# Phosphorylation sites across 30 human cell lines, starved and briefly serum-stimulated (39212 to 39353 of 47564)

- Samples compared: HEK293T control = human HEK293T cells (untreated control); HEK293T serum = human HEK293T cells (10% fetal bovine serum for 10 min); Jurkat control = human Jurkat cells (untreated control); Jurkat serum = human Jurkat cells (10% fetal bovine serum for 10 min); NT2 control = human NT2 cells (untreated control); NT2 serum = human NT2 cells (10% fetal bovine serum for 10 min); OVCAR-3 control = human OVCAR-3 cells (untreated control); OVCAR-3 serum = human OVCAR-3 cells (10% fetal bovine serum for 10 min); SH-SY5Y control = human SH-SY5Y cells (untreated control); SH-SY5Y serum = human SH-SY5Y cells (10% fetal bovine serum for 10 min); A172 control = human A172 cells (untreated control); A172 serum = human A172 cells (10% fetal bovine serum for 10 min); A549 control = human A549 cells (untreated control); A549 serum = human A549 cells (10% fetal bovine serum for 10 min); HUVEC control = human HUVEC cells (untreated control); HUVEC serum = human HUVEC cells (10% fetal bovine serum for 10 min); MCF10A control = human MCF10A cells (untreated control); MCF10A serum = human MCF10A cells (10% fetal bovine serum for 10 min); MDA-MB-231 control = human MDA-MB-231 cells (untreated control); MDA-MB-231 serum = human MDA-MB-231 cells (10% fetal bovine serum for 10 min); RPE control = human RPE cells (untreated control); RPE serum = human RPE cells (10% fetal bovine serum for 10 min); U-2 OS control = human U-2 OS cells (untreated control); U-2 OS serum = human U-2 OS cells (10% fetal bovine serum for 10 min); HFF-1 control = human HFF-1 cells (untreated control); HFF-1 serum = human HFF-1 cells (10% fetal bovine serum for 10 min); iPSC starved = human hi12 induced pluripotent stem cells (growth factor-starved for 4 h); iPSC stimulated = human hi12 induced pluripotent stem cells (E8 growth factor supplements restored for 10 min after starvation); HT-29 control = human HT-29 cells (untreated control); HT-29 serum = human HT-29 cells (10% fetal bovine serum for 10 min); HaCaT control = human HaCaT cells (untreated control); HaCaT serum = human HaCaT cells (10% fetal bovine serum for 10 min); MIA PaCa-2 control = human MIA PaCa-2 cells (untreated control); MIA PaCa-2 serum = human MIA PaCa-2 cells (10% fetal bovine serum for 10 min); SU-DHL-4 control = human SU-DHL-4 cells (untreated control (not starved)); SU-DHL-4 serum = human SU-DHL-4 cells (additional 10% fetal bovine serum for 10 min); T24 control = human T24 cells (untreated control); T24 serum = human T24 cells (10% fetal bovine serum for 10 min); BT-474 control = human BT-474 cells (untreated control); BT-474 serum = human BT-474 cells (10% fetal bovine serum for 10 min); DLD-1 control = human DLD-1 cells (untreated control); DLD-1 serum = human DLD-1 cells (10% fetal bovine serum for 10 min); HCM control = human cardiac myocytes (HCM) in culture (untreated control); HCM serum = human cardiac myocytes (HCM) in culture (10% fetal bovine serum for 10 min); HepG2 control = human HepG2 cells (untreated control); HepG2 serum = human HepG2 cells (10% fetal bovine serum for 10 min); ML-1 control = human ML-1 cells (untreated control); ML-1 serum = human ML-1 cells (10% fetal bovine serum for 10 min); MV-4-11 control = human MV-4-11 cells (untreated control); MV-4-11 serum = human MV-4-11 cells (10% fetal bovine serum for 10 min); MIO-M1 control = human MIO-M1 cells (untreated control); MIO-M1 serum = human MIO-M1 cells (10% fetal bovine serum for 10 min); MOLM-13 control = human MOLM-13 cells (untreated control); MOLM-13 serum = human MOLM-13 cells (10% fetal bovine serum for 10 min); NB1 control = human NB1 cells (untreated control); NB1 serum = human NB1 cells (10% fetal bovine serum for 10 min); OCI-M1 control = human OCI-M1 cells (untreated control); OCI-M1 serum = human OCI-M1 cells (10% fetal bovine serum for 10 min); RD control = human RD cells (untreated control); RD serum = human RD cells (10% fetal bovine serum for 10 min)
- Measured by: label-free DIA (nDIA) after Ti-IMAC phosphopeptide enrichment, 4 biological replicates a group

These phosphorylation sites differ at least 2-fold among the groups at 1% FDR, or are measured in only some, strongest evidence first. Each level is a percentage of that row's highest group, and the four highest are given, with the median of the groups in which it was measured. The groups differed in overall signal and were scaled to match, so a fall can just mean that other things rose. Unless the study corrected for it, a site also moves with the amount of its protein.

- ANKS1A Y455, Ankyrin repeat and SAM domain-containing protein 1A [Q92625]  OVCAR-3 serum (100), OVCAR-3 control (63), A549 serum (9), A549 control (6)
- PRKCB S206, Protein kinase C beta type [P05771]  OCI-M1 control (100), OCI-M1 serum (96), MV-4-11 control (27), MV-4-11 serum (17)
- CDKN2AIP S133, CDKN2A-interacting protein [Q9NXV6]  SU-DHL-4 serum (100), Jurkat control (91), Jurkat serum (9), NT2 serum (6), median of 6 (6)
- HERC1 S140, Probable E3 ubiquitin-protein ligase HERC1 [Q15751]  OVCAR-3 control (100), OVCAR-3 serum (90), RD serum (46), HT-29 control (45), median of 10 (29)
- CDX4 S283, Homeobox protein CDX-4 [O14627]  iPSC stimulated (100), iPSC starved (67), NT2 control (6), NT2 serum (6)
- FAM117B S219, Protein FAM117B [Q6P1L5]  OVCAR-3 serum (100), OVCAR-3 control (90), HEK293T serum (89), HEK293T control (4)
- WWTR1 T175, WW domain-containing transcription regulator protein 1 [Q9GZV5]  MIO-M1 control (100), MIO-M1 serum (2)
- VCL Y100, Vinculin [P18206]  A549 serum (100), A549 control (33), MIA PaCa-2 serum (31), MIA PaCa-2 control (4)
- MPHOSPH9 S1007, M-phase phosphoprotein 9 [Q99550]  HEK293T serum (100), HEK293T control (92), Jurkat control (69), U-2 OS control (66), median of 10 (56)
- BICC1 T659, Protein bicaudal C homolog 1 [Q9H694]  HFF-1 serum (100), HCM serum (75), HFF-1 control (52), RPE control (40), median of 8 (37)
- RNF26 T327, E3 ubiquitin-protein ligase RNF26 [Q9BY78]  HCM control (100), HCM serum (41), HEK293T control (11), HT-29 control (10), median of 6 (10)
- TRIOBP S88, TRIO and F-actin-binding protein [Q9H2D6]  iPSC starved (100), iPSC stimulated (93), NB1 serum (87), NB1 control (84), median of 20 (33)
- CCDC77 T8, Coiled-coil domain-containing protein 77 [Q9BR77]  RD serum (100), RD control (75), NB1 control (64), MIO-M1 control (63), median of 8 (56)
- RRBP1 S803, Ribosome-binding protein 1 [Q9P2E9]  HepG2 serum (100), HepG2 control (80), HUVEC control (69), HUVEC serum (67), median of 24 (35)
- PHAX S364, Phosphorylated adapter RNA export protein [Q9H814]  RD serum (100), U-2 OS serum (76), Jurkat serum (31), HaCaT serum (30), median of 12 (25)
- ERBB3 Y1289, Receptor tyrosine-protein kinase erbB-3 [P21860]  BT-474 control (100), BT-474 serum (63), OVCAR-3 serum (18), OVCAR-3 control (7)
- ILDR2 S547, Immunoglobulin-like domain-containing receptor 2 [Q71H61]  U-2 OS control (100), U-2 OS serum (5)
- SIMC1 S379, SUMO-interacting motif-containing protein 1 [Q8NDZ2]  Jurkat control (100), Jurkat serum (92), MCF10A serum (68), HEK293T serum (54), median of 18 (29)
- HSP90AB1 S398, Heat shock protein HSP 90-beta [P08238]  MV-4-11 serum (100), MV-4-11 control (61), DLD-1 control (24), DLD-1 serum (6)
- TNFAIP2 T48, Tumor necrosis factor alpha-induced protein 2 [Q03169]  ML-1 control (100), ML-1 serum (36), OVCAR-3 control (15), MCF10A serum (13), median of 6 (13)
- FYB1 S214, FYN-binding protein 1 [O15117]  OCI-M1 serum (100), OCI-M1 control (90), Jurkat serum (16), Jurkat control (15)
- PALS1 Y249, Protein PALS1 [Q8N3R9]  iPSC starved (100), OVCAR-3 serum (68), HepG2 serum (34), OVCAR-3 control (14), median of 10 (12)
- ZNF106 S482, Zinc finger protein 106 [Q9H2Y7]  iPSC stimulated (100), iPSC starved (85), OCI-M1 control (37), OCI-M1 serum (2)
- HOXA10 S272, Homeobox protein Hox-A10 [P31260]  MOLM-13 control (100), MOLM-13 serum (95), MV-4-11 control (76), MV-4-11 serum (76), median of 6 (76)
- DAB2IP S1031, Disabled homolog 2-interacting protein [Q5VWQ8]  MCF10A serum (100), ML-1 serum (60), HCM serum (47), MCF10A control (23), median of 6 (23)
- PFKL S763, ATP-dependent 6-phosphofructokinase, liver type [P17858]  Jurkat control (100), Jurkat serum (49), SU-DHL-4 control (45), SU-DHL-4 serum (28), median of 12 (8)
- SPECC1 T882, Cytospin-B [Q5M775]  RPE serum (100), HFF-1 serum (74), MIO-M1 serum (62), HFF-1 control (31), median of 14 (14)
- BARX2 S211, Homeobox protein BarH-like 2 [Q9UMQ3]  MIA PaCa-2 serum (100), MIA PaCa-2 control (63), OVCAR-3 serum (60), OVCAR-3 control (2)
- TUBA1B T349, Tubulin alpha-1B chain [P68363]  MOLM-13 control (100), MOLM-13 serum (76), SU-DHL-4 control (32), SU-DHL-4 serum (30), median of 6 (30)
- RASGRF2 S776, Ras-specific guanine nucleotide-releasing factor 2 [O14827]  DLD-1 serum (100), RD serum (68), RD control (44), DLD-1 control (2)
- FAM83H S1048, Protein FAM83H [Q6ZRV2]  HaCaT control (100), MCF10A control (79), BT-474 control (64), BT-474 serum (56), median of 10 (44)
- FRY S895, Protein furry homolog [Q5TBA9]  MOLM-13 serum (100), MOLM-13 control (71), HepG2 serum (19), HepG2 control (14), median of 6 (14)
- FXR2 Y409, RNA-binding protein FXR2 [P51116]  HFF-1 control (100), HUVEC serum (28), HUVEC control (14), HFF-1 serum (3)
- ZNF598 S502, E3 ubiquitin-protein ligase ZNF598 [Q86UK7]  OVCAR-3 control (100), DLD-1 control (47), T24 control (46), OVCAR-3 serum (29), median of 16 (19)
- NXF3 S283, Nuclear RNA export factor 3 [Q9H4D5]  MV-4-11 serum (100), MV-4-11 control (87), OCI-M1 serum (35), MOLM-13 serum (32), median of 6 (32)
- TENM4 T94, Teneurin-4 [Q6N022]  NB1 control (100), NB1 serum (36), MIO-M1 control (32), SH-SY5Y control (28), median of 8 (27)
- CPSF7 S75, Cleavage and polyadenylation specificity factor subunit 7 [Q8N684]  RD control (100), RD serum (95), HT-29 control (30), OVCAR-3 control (25), median of 6 (25)
- RGS14 S291, Regulator of G-protein signaling 14 [O43566]  Jurkat control (100), SU-DHL-4 serum (78), SU-DHL-4 control (54), Jurkat serum (5)
- PJA2 S184, E3 ubiquitin-protein ligase Praja-2 [O43164]  OCI-M1 serum (100), OCI-M1 control (59), T24 serum (30), HUVEC control (29), median of 6 (29)
- CCDC9 T83, Coiled-coil domain-containing protein 9 [Q9Y3X0]  HT-29 control (100), Jurkat control (83), HEK293T control (77), HT-29 serum (75), median of 14 (36)
- ZNF239 S70, Zinc finger protein 239 [Q16600]  NT2 serum (100), NB1 serum (79), NT2 control (16), NB1 control (4)
- CTTN S47, Src substrate cortactin [Q14247]  OVCAR-3 serum (100), OVCAR-3 control (3)
- VCL S1080, Vinculin [P18206]  iPSC stimulated (100), HUVEC serum (77), A172 serum (68), RPE serum (63), median of 24 (36)
- MAST1 S163, Microtubule-associated serine/threonine-protein kinase 1 [Q9Y2H9]  NB1 serum (100), NB1 control (97), Jurkat serum (52), Jurkat control (4)
- ZGRF1 S1059, 5'-3' DNA helicase ZGRF1 [Q86YA3]  OVCAR-3 control (100), OVCAR-3 serum (72), A549 serum (30), A549 control (19), median of 6 (19)
- ULK1 S225, Serine/threonine-protein kinase ULK1 [O75385]  HUVEC control (100), HUVEC serum (87), MDA-MB-231 serum (6), MDA-MB-231 control (6)
- PDE11A S441, Dual 3',5'-cyclic-AMP and -GMP phosphodiesterase 11A [Q9HCR9]  HepG2 control (100), HepG2 serum (46), BT-474 control (17), MDA-MB-231 control (16), median of 6 (16)
- NOMO3 T186, BOS complex subunit NOMO3 [P69849]  RPE control (100), RPE serum (2)
- CNNM4 T756, Metal transporter CNNM4 [Q6P4Q7]  NT2 control (100), NT2 serum (2)
- CHD1 Y1068, Chromodomain-helicase-DNA-binding protein 1 [O14646]  OCI-M1 control (100), MV-4-11 control (71), MV-4-11 serum (68), MOLM-13 control (42), median of 10 (19)
- SZT2 S3231, KICSTOR complex protein SZT2 [Q5T011]  BT-474 control (100), BT-474 serum (4)
- DHCR24 Y507, Delta(24)-sterol reductase [Q15392]  MV-4-11 serum (100), MV-4-11 control (89), SU-DHL-4 serum (12), SU-DHL-4 control (11), median of 6 (11)
- PAGR1 T138, PAXIP1-associated glutamate-rich protein 1 [Q9BTK6]  SU-DHL-4 control (100), SU-DHL-4 serum (78), Jurkat serum (23), Jurkat control (4)
- SYNCRIP S92, Heterogeneous nuclear ribonucleoprotein Q [O60506]  MV-4-11 serum (100), MV-4-11 control (89), MOLM-13 serum (60), MOLM-13 control (39), median of 10 (21)
- PRKAG2 S122, 5'-AMP-activated protein kinase subunit gamma-2 [Q9UGJ0]  MCF10A control (100), MCF10A serum (79), HEK293T control (44), BT-474 serum (43), median of 12 (30)
- ANK3 T2414, Ankyrin-3 [Q12955]  HCM control (100), HCM serum (36), BT-474 serum (30), BT-474 control (15), median of 6 (15)
- MAP4K4 S995, Mitogen-activated protein kinase kinase kinase kinase 4 [O95819]  HCM control (100), SU-DHL-4 serum (31), OCI-M1 serum (29), SU-DHL-4 control (23), median of 6 (23)
- NRG1 S619, Pro-neuregulin-1, membrane-bound isoform [Q02297]  A549 serum (100), A549 control (88), HUVEC serum (64), HUVEC control (49), median of 8 (40)
- STK36 S1288, Serine/threonine-protein kinase 36 [Q9NRP7]  iPSC starved (100), HFF-1 control (48), OCI-M1 control (32), MV-4-11 control (28), median of 10 (24)
- EEF1D Y182, Elongation factor 1-delta [P29692]  HEK293T control (100), HEK293T serum (3)
- BRD2 S50, Bromodomain-containing protein 2 [P25440]  OVCAR-3 serum (100), OVCAR-3 control (4)
- OCIAD1 S122, OCIA domain-containing protein 1 [Q9NX40]  HFF-1 control (100), T24 control (87), T24 serum (13), HFF-1 serum (2)
- FANCD2 S717, Fanconi anemia group D2 protein [Q9BXW9]  NT2 control (100), HEK293T control (92), HEK293T serum (7), NT2 serum (5)
- PEAK1 Y665, Inactive tyrosine-protein kinase PEAK1 [Q9H792]  HFF-1 control (100), HFF-1 serum (71), A549 serum (7), A549 control (3)
- FRMD4A S798, FERM domain-containing protein 4A [Q9P2Q2]  NT2 serum (100), MIA PaCa-2 serum (27), MIA PaCa-2 control (5), NT2 control (4)
- ZNF281 T637, Zinc finger protein 281 [Q9Y2X9]  NT2 serum (100), NT2 control (4)
- EIF1 S17, Eukaryotic translation initiation factor 1 [P41567]  U-2 OS control (100), U-2 OS serum (76), A549 control (27), iPSC stimulated (17), median of 6 (17)
- CLIP1 S193, CAP-Gly domain-containing linker protein 1 [P30622]  HCM control (100), MIO-M1 serum (75), HFF-1 control (67), HUVEC serum (67), median of 20 (27)
- HOMEZ T142, Homeobox and leucine zipper protein Homez [Q8IX15]  MIA PaCa-2 control (100), MIA PaCa-2 serum (4)
- MPLKIP Y45, M-phase-specific PLK1-interacting protein [Q8TAP9]  MCF10A serum (100), OVCAR-3 control (23), OVCAR-3 serum (5), MCF10A control (2)
- POM121C S603, Nuclear envelope pore membrane protein POM 121C [A8CG34]  OCI-M1 control (100), OCI-M1 serum (100), HT-29 control (68), iPSC starved (60), median of 20 (34)
- NOL8 S329, Nucleolar protein 8 [Q76FK4]  OCI-M1 control (100), Jurkat control (46), MOLM-13 control (38), RD control (28), median of 14 (7)
- PAX8 S303, Paired box protein Pax-8 [Q06710]  OVCAR-3 serum (100), OVCAR-3 control (78), ML-1 serum (71), ML-1 control (42), median of 6 (42)
- CXCR2 S339, C-X-C chemokine receptor type 2 [P25025]  MV-4-11 control (100), MV-4-11 serum (78), MOLM-13 control (23), MOLM-13 serum (14)
- VPS9D1 S330, VPS9 domain-containing protein 1 [Q9Y2B5]  ML-1 serum (100), RPE serum (93), ML-1 control (60), HCM control (37), median of 6 (37)
- ZBTB11 T730, Zinc finger and BTB domain-containing protein 11 [O95625]  DLD-1 serum (100), DLD-1 control (47), U-2 OS control (13), U-2 OS serum (3)
- FRMD4A S669, FERM domain-containing protein 4A [Q9P2Q2]  HUVEC control (100), MDA-MB-231 control (60), iPSC stimulated (48), HUVEC serum (44), median of 8 (32)
- RANBP2 S2820, E3 SUMO-protein ligase RanBP2 [P49792]  NT2 control (100), T24 control (93), NT2 serum (55), T24 serum (4)
- OSBPL8 T13, Oxysterol-binding protein-related protein 8 [Q9BZF1]  SU-DHL-4 serum (100), SU-DHL-4 control (79), RD control (57), RD serum (5)
- DHX9 S130, ATP-dependent RNA helicase A [Q08211]  MIO-M1 serum (100), HCM serum (97), MIO-M1 control (97), MDA-MB-231 serum (91), median of 8 (81)
- ZNF174 Y184, Zinc finger protein 174 [Q15697]  MDA-MB-231 control (100), MDA-MB-231 serum (39), MCF10A serum (38), MCF10A control (10), median of 6 (10)
- TALDO1 S256, Transaldolase [P37837]  DLD-1 control (100), DLD-1 serum (96), ML-1 control (82), MIO-M1 control (68), median of 14 (33)
- ARHGAP22 T545, Rho GTPase-activating protein 22 [Q7Z5H3]  MCF10A control (100), MIO-M1 serum (56), OCI-M1 serum (47), MCF10A serum (31), median of 6 (31)
- KIF3C S747, Kinesin-like protein KIF3C [O14782]  HCM serum (100), HCM control (47), MIO-M1 serum (47), RPE serum (12), median of 10 (11)
- GTF2I S830, General transcription factor II-I [P78347]  SH-SY5Y control (100), SH-SY5Y serum (4)
- RAB4B S185, Ras-related protein Rab-4B [P61018]  OCI-M1 serum (100), OCI-M1 control (98), HCM serum (91), HFF-1 control (70), median of 14 (56)
- PALM2AKAP2 Y261, PALM2-AKAP2 fusion protein [Q9Y2D5]  MDA-MB-231 serum (100), A172 serum (56), U-2 OS serum (45), iPSC stimulated (44), median of 12 (25)
- KCNH8 S843, Voltage-gated delayed rectifier potassium channel KCNH8 [Q96L42]  SU-DHL-4 control (100), NB1 control (96), NB1 serum (96), SU-DHL-4 serum (76), median of 6 (76)
- PDZD8 S980, PDZ domain-containing protein 8 [Q8NEN9]  OCI-M1 serum (100), OCI-M1 control (88), Jurkat serum (73), A549 serum (10), median of 6 (10)
- NRK S709, Nik-related protein kinase [Q7Z2Y5]  ML-1 control (100), ML-1 serum (91), BT-474 control (20), BT-474 serum (3)
- RPS6KA6 S378, Ribosomal protein S6 kinase alpha-6 [Q9UK32]  SH-SY5Y serum (100), SH-SY5Y control (76), NB1 control (70), NT2 serum (60), median of 14 (44)
- ANKRD35 S776, Ankyrin repeat domain-containing protein 35 [Q8N283]  MIO-M1 control (100), MIO-M1 serum (57), HFF-1 control (32), HFF-1 serum (16)
- MAP4K2 S170, Mitogen-activated protein kinase kinase kinase kinase 2 [Q12851]  BT-474 control (100), RD control (73), U-2 OS serum (67), HUVEC control (64), median of 14 (54)
- PBK S122, Lymphokine-activated killer T-cell-originated protein kinase [Q96KB5]  SU-DHL-4 control (100), SU-DHL-4 serum (87), MOLM-13 control (11), MOLM-13 serum (11)
- ABL2 T753, Tyrosine-protein kinase ABL2 [P42684]  NB1 control (100), NB1 serum (22), MIO-M1 control (6), MIO-M1 serum (4)
- SLCO3A1 S15, Solute carrier organic anion transporter family member 3A1 [Q9UIG8]  HaCaT control (100), HaCaT serum (77), SU-DHL-4 control (6), SU-DHL-4 serum (6)
- NDEL1 S242, Nuclear distribution protein nudE-like 1 [Q9GZM8]  Jurkat control (100), MDA-MB-231 control (84), Jurkat serum (79), MDA-MB-231 serum (28), median of 8 (19)
- EIF2AK4 Y253, eIF-2-alpha kinase GCN2 [Q9P2K8]  RD serum (100), iPSC stimulated (65), U-2 OS serum (52), U-2 OS control (26), median of 10 (19)
- PIK3AP1 Y553, Phosphoinositide 3-kinase adapter protein 1 [Q6ZUJ8]  MV-4-11 control (100), MV-4-11 serum (72), MOLM-13 control (18), MOLM-13 serum (5)
- BAG3 Y240, BAG family molecular chaperone regulator 3 [O95817]  HUVEC serum (100), HUVEC control (35), HCM control (33), HCM serum (22), median of 8 (16)
- HSPA8 S633, Heat shock cognate 71 kDa protein [P11142]  SH-SY5Y serum (100), U-2 OS serum (71), SH-SY5Y control (57), U-2 OS control (41), median of 10 (14)
- SLC16A10 S503, Monocarboxylate transporter 10 [Q8TF71]  HEK293T control (100), iPSC starved (89), iPSC stimulated (59), HepG2 control (54), median of 10 (43)
- MBD5 T440, Methyl-CpG-binding domain protein 5 [Q9P267]  HCM control (100), SH-SY5Y control (82), SH-SY5Y serum (52), HT-29 control (43), median of 6 (43)
- SEMA6A S814, Semaphorin-6A [Q9H2E6]  SH-SY5Y control (100), HUVEC control (53), U-2 OS control (42), HFF-1 serum (38), median of 10 (35)
- CDS1 S56, Phosphatidate cytidylyltransferase 1 [Q92903]  MCF10A serum (100), MCF10A control (98), OVCAR-3 control (38), DLD-1 serum (14), median of 6 (14)
- ANKRD34A S327, Ankyrin repeat domain-containing protein 34A [Q69YU3]  HEK293T serum (100), HEK293T control (4)
- HELB S1021, DNA helicase B [Q8NG08]  U-2 OS serum (100), MOLM-13 serum (71), iPSC stimulated (62), MOLM-13 control (33), median of 8 (15)
- PI4KB T426, Phosphatidylinositol 4-kinase beta [Q9UBF8]  DLD-1 serum (100), MDA-MB-231 control (76), MDA-MB-231 serum (67), OVCAR-3 control (40), median of 8 (31)
- ZNF395 T467, Zinc finger protein 395 [Q9H8N7]  SU-DHL-4 control (100), MIO-M1 control (67), MIO-M1 serum (61), SU-DHL-4 serum (60), median of 10 (37)
- UBN2 S1091, Ubinuclein-2 [Q6ZU65]  HEK293T control (100), HEK293T serum (2)
- KCNH1 S858, Voltage-gated delayed rectifier potassium channel KCNH1 [O95259]  SH-SY5Y serum (100), NB1 control (95), SH-SY5Y control (47), NB1 serum (36), median of 10 (24)
- CAMSAP3 T832, Calmodulin-regulated spectrin-associated protein 3 [Q9P1Y5]  BT-474 serum (100), HepG2 serum (68), HepG2 control (60), BT-474 control (49), median of 6 (49)
- SLC4A7 S1198, Sodium bicarbonate cotransporter 3 [Q9Y6M7]  MIA PaCa-2 serum (100), MIA PaCa-2 control (65), OVCAR-3 control (39), OVCAR-3 serum (34), median of 14 (15)
- SAMHD1 S93, Deoxynucleoside triphosphate triphosphohydrolase SAMHD1 [Q9Y3Z3]  MV-4-11 serum (100), MV-4-11 control (78), MDA-MB-231 control (8), MDA-MB-231 serum (3)
- SNN S49, Stannin [O75324]  SU-DHL-4 serum (100), NT2 control (74), T24 serum (50), T24 control (23), median of 14 (19)
- INCENP S142, Inner centromere protein [Q9NQS7]  A549 control (100), T24 serum (40), T24 control (35), A549 serum (34), median of 6 (34)
- RCC1 T103, Regulator of chromosome condensation [P18754]  SU-DHL-4 serum (100), OVCAR-3 control (48), RD serum (48), RD control (22), median of 8 (17)
- LRP12 S534, Low-density lipoprotein receptor-related protein 12 [Q9Y561]  ML-1 serum (100), MIO-M1 serum (30), RPE control (17), HCM serum (11), median of 8 (9)
- SLC12A6 S47, Solute carrier family 12 member 6 [Q9UHW9]  MV-4-11 serum (100), MV-4-11 control (97), MOLM-13 control (41), MOLM-13 serum (4)
- LBX1 S230 and/or S234, Transcription factor LBX1 [P52954]  RD control (100), RD serum (58), HEK293T control (10), HEK293T serum (6)
- LARS2 S711, Leucine--tRNA ligase, mitochondrial [Q15031]  NT2 control (100), HepG2 control (78), DLD-1 control (65), DLD-1 serum (56), median of 8 (47)
- SPR S145, Sepiapterin reductase [P35270]  A549 serum (100), MDA-MB-231 control (89), HepG2 serum (69), A549 control (61), median of 18 (25)
- KMT2B Y2295, Histone-lysine N-methyltransferase 2B [Q9UMN6]  HaCaT control (100), HaCaT serum (22), HCM control (20), HCM serum (14), median of 6 (14)
- PARPBP T153, PCNA-interacting partner [Q9NWS1]  NT2 control (100), iPSC starved (85), DLD-1 serum (85), HEK293T control (40), median of 10 (18)
- RAPH1 S1033, Ras-associated and pleckstrin homology domains-containing protein 1 [Q70E73]  ML-1 control (100), RD control (19), ML-1 serum (16), MIO-M1 control (11), median of 10 (11)
- CXXC5 S62, CXXC-type zinc finger protein 5 [Q7LFL8]  iPSC stimulated (100), BT-474 control (59), iPSC starved (50), SH-SY5Y control (31), median of 12 (20)
- TJP1 S334, Tight junction protein 1 [Q07157]  T24 serum (100), T24 control (4)
- LONRF1 S413, LON peptidase N-terminal domain and RING finger protein 1 [Q17RB8]  MOLM-13 control (100), NT2 serum (69), MOLM-13 serum (46), NT2 control (4)
- ANKS3 T223, Ankyrin repeat and SAM domain-containing protein 3 [Q6ZW76]  DLD-1 serum (100), DLD-1 control (3)
- LINS1 S591, Protein Lines homolog 1 [Q8NG48]  DLD-1 serum (100), ML-1 serum (37), DLD-1 control (13), ML-1 control (3)
- VPS37D S15, Vacuolar protein sorting-associated protein 37D [Q86XT2]  HEK293T control (100), SH-SY5Y control (52), T24 control (36), T24 serum (28), median of 10 (27)
- ATF6B S93, Cyclic AMP-dependent transcription factor ATF-6 beta [Q99941]  Jurkat control (100), MOLM-13 serum (16), Jurkat serum (7), MOLM-13 control (2)
- S1PR5 S340, Sphingosine 1-phosphate receptor 5 [Q9H228]  HaCaT control (100), HCM control (91), HCM serum (51), MIA PaCa-2 control (46), median of 16 (20)
- RPL7 S149, Large ribosomal subunit protein uL30 [P18124]  MOLM-13 serum (100), MV-4-11 serum (79), MOLM-13 control (49), MV-4-11 control (20), median of 10 (18)
- FRMD6 S429, FERM domain-containing protein 6 [Q96NE9]  U-2 OS serum (100), U-2 OS control (53), T24 serum (41), T24 control (4)
- PEX11B S160, Peroxisomal membrane protein 11B [O96011]  MCF10A control (100), MCF10A serum (84), MIA PaCa-2 control (29), HepG2 control (12), median of 6 (12)
- SPECC1 S361, Cytospin-B [Q5M775]  MIO-M1 control (100), MV-4-11 serum (90), MV-4-11 control (87), MIO-M1 serum (81), median of 8 (42)
- GATA2 S119, Endothelial transcription factor GATA-2 [P23769]  OCI-M1 serum (100), SH-SY5Y control (93), OCI-M1 control (69), SH-SY5Y serum (68), median of 8 (36)
- SETD5 S582, Histone-lysine N-methyltransferase SETD5 [Q9C0A6]  MOLM-13 control (100), MOLM-13 serum (51), DLD-1 control (11), DLD-1 serum (3)
- HCCS S200, Holocytochrome c-type synthase [P53701]  MOLM-13 serum (100), MOLM-13 control (74), OCI-M1 serum (74), OCI-M1 control (65), median of 8 (50)
- NEXN T370, Nexilin [Q0ZGT2]  HCM serum (100), HFF-1 serum (90), HCM control (64), HFF-1 control (39), median of 8 (34)
- PDZD2 S2521, PDZ domain-containing protein 2 [O15018]  BT-474 control (100), HaCaT control (72), BT-474 serum (58), NB1 control (55), median of 10 (20)